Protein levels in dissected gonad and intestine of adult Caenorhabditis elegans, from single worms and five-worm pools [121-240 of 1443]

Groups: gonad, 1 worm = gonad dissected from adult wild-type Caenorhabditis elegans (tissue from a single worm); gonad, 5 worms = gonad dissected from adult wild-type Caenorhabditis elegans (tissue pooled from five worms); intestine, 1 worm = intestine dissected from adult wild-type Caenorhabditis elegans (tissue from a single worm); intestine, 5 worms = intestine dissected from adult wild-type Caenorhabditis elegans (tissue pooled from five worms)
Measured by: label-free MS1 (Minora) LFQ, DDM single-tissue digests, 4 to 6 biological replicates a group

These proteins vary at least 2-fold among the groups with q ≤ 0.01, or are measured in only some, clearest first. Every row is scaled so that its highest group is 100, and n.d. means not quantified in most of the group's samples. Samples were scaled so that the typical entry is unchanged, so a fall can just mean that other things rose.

gene name,description,"gonad, 1 worm","gonad, 5 worms","intestine, 1 worm","intestine, 5 worms"
ugt-49,UDP-glucuronosyltransferase,n.d.,2,100,95
B0272.3,Probable 3-hydroxyacyl-CoA dehydrogenase B0272.3,6,7,100,76
Y54E10A.10,Ribosome production factor 2 homolog,100,79,4,20
vha-2,V-type proton ATPase 16 kDa proteolipid subunit c 3,5,3,97,100
CELE_R12E2.13,MIR domain-containing protein,5,10,79,100
cpz-2,cathepsin X,9,3,100,100
asp-2,Peptidase A1 domain-containing protein,4,6,86,100
sfxn-1.5,Sidoreflexin,n.d.,3,100,76
cdr-2,CaDmium Responsive,n.d.,1,50,100
dhs-3,Protein dhs-3,8,2,100,89
ile-2,L-type lectin-like domain-containing protein,3,6,81,100
hpo-8,Very-long-chain (3R)-3-hydroxyacyl-CoA dehydratase hpo-8,2,2,100,41
C17H12.8,CUB_2 domain-containing protein,n.d.,2,100,n.d.
dct-18,"DAF-16/FOXO Controlled, germline Tumor affecting",8,5,100,63
paic-1,Probable multifunctional protein ADE2,10,1,100,13
fat-1,Omega-3 fatty acid desaturase fat-1,5,5,100,75
nucb-1,NUCleoBindin homolog,3,4,44,100
elo-3,Putative fatty acid elongase 3,n.d.,3,100,84
lys-1,Lysozyme-like protein 1,5,4,80,100
mct-4,MFS_4 domain-containing protein,n.d.,2,64,100
cra-1,N-terminal acetyltransferase B complex subunit NAA25 homolog,62,100,3,14
gly-5,Polypeptide N-acetylgalactosaminyltransferase 5,n.d.,2,100,67
cpr-9,Pept_C1 domain-containing protein,7,3,100,40
CELE_Y23H5B.5,U3 small nucleolar RNA-associated protein 15 homolog,100,95,3,12
K12H4.7,Putative serine protease K12H4.7,6,4,90,100
npp-12,Nuclear Pore complex Protein,100,92,5,24
trap-1,Translocon-associated protein subunit alpha,8,8,85,100
attf-2,AT hook Transcription Factor family,100,85,6,17
lmp-1,LAMP family protein lmp-1,8,5,67,100
endu-2,Endoribonuclease,n.d.,2,100,63
npp-21,Nuclear Pore complex Protein,62,100,n.d.,2
npp-11,Nuclear Pore complex Protein,93,100,5,27
mlc-4,Myosin regulatory light chain,98,100,2,26
bckd-1A,"2-oxoisovalerate dehydrogenase subunit alpha, mitochondrial",7,6,100,99
frm-1,Moesin/ezrin/radixin homolog 1,82,100,4,11
msi-1,RNA-binding protein Musashi homolog 1,n.d.,3,100,89
ufl-1,E3 UFM1-protein ligase 1 homolog,4,6,83,100
rpl-23A.1,Large ribosomal subunit protein uL23A,6,6,94,100
nkb-3,Probable sodium/potassium-transporting ATPase subunit beta-3,4,4,85,100
trap-2,Translocon-associated protein subunit beta,5,6,69,100
acdh-1,Acyl CoA DeHydrogenase,6,3,100,89
acdh-10,"Probable medium-chain specific acyl-CoA dehydrogenase 10, mitochondrial",8,6,100,60
CELE_F49E2.5,Nucleolar protein 16,6,19,100,79
pro-1,Pre-rRNA-processing protein pro-1,100,71,3,10
hsr-9,Protein hsr-9,100,100,n.d.,2
dbt-1,"Lipoamide acyltransferase component of branched-chain alpha-keto acid dehydrogenase complex, mitochondrial",4,5,88,100
ngp-1,Nucleolar GTP-binding protein 2,100,82,6,22
Y48B6A.1,Ribosome biogenesis protein BOP1 homolog,100,86,4,20
dhod-1,"Dihydroorotate dehydrogenase (quinone), mitochondrial",6,14,95,100
utp-20,DRIM domain-containing protein,100,51,n.d.,1
CELE_H06I04.3,Putative rRNA methyltransferase,99,100,5,24
B0238.11,HMG box domain-containing protein,100,73,n.d.,3
gstk-1,Glutathione S-transferase kappa 1,8,4,91,100
CELE_R31.2,ANK_REP_REGION domain-containing protein,n.d.,3,100,92
cpr-4,Cathepsin B-like cysteine proteinase 4,11,7,100,44
F07F6.4,Uncharacterized protein F07F6.4,6,17,100,88
C37H5.5,Nucleolar complex protein 3 homolog,90,100,n.d.,2
cah-3,Putative carbonic anhydrase 3,11,3,100,47
CELE_F28H7.3,Lipase_3 domain-containing protein,n.d.,1,55,100
dhs-22,"DeHydrogenases, Short chain",4,6,100,87
epg-3,Ectopic P granules protein 3,5,8,93,100
cey-2,CSD domain-containing protein,98,100,3,14
scc-3,Cohesin subunit scc-3,76,100,n.d.,2
ZK512.2,Probable ATP-dependent RNA helicase DDX55 homolog,100,93,6,20
abts-1,Anion exchange protein,1,2,n.d.,100
srrt-1,Serrate RNA effector molecule homolog,100,92,6,24
vem-1,Protein vem-1,n.d.,3,59,100
nxf-1,Nuclear RNA export factor 1,77,100,4,19
rpc-1,DNA-directed RNA polymerase subunit,83,100,n.d.,3
elo-1,Long chain fatty acid elongase 1,10,7,100,62
mtr-4,mRNA transport homolog 4,78,100,3,5
sftb-1,SF3b1 domain-containing protein,89,100,5,22
glh-4,ATP-dependent RNA helicase glh-4,97,100,10,7
ges-1,Gut esterase 1,8,5,100,95
selt-1.1,Thioredoxin reductase-like selenoprotein T homolog selt-1.1,5,10,100,85
C53H9.2,CP-type G domain-containing protein,100,92,4,32
hcf-1,Host cell factor homolog hcf-1,58,100,n.d.,2
CELE_K05C4.5,WD_REPEATS_REGION domain-containing protein,100,75,3,19
unc-44,AO66 ankyrin,10,3,30,100
dhs-25,"DeHydrogenases, Short chain",4,2,91,100
CELE_T10B5.3,Utp12 domain-containing protein,100,84,7,25
maph-1.1,Microtubule-associated protein homolog maph-1.1,7,10,64,100
suca-1,"Succinate--CoA ligase [ADP-forming] subunit beta, mitochondrial",9,7,100,94
trap-4,Translocon-associated protein subunit delta,12,9,99,100
ech-6,"Probable enoyl-CoA hydratase, mitochondrial",8,7,88,100
chpf-1,Calcineurin-like EF-Hand Protein Family member,n.d.,4,97,100
CELE_Y53C12B.1,Utp13 domain-containing protein,100,94,n.d.,8
lpd-7,Pescadillo homolog,94,100,6,21
hpo-40,Hypersensitive to pore-forming toxin protein 40,78,100,n.d.,2
asb-2,"ATP synthase F(0) complex subunit B2, mitochondrial",8,10,91,100
hrg-7,Aspartic protease 10,n.d.,4,100,89
nlp-40,Neuropeptide-like peptides nlp-40,7,7,81,100
fln-1,Calponin-homology (CH) domain-containing protein,100,91,4,24
ufbp-1,DDRGK domain-containing protein 1,4,5,70,100
CELE_T08G11.1,Vacuolar protein sorting-associated protein 13,68,100,7,42
mec-12,Tubulin alpha-3 chain,19,n.d.,100,2
asp-5,Peptidase A1 domain-containing protein,10,8,100,77
dnj-20,DnaJ homolog dnj-20,7,7,99,100
rpc-2,DNA-directed RNA polymerase subunit beta,80,100,n.d.,4
glh-1,ATP-dependent RNA helicase glh-1,100,96,3,12
cdkr-3,CDK5RAP3 protein homolog,5,15,99,100
npp-13,Nuclear pore protein,80,100,5,12
asb-1,"ATP synthase F(0) complex subunit B1, mitochondrial",100,90,7,19
ile-1,ERGIC-53-like protein,6,14,100,89
mcm-2,DNA replication licensing factor MCM2,50,100,n.d.,2
ama-1,DNA-directed RNA polymerase II subunit RPB1,100,72,n.d.,7
CELE_F56A11.5,MOSC domain-containing protein,n.d.,2,72,100
decr-1.3,"Probable 2,4-dienoyl-CoA reductase 3 [(3E)-enoyl-CoA-producing]",11,4,100,87
spt-16,FACT complex subunit spt-16,69,100,4,16
sec-61.a,Plug_translocon domain-containing protein,12,11,100,98
npp-10,Nuclear pore complex protein Nup98-Nup96,100,90,8,20
sucl-1,"Succinate--CoA ligase [ADP/GDP-forming] subunit alpha, mitochondrial",6,6,80,100
cyk-7,Cytokinesis defective protein 7,78,100,n.d.,3
nol-6,Nucleolar protein 6,100,88,n.d.,7
vha-11,V-type proton ATPase subunit C,4,4,82,100
spt-5,Transcription elongation factor SPT5,97,100,6,16
asp-3,Aspartic protease 3,10,9,100,42
cey-3,CSD domain-containing protein,92,100,3,9
ZK1320.3,Uncharacterized protein ZK1320.3,8,8,100,79
acdh-7,Acyl CoA DeHydrogenase,10,8,100,62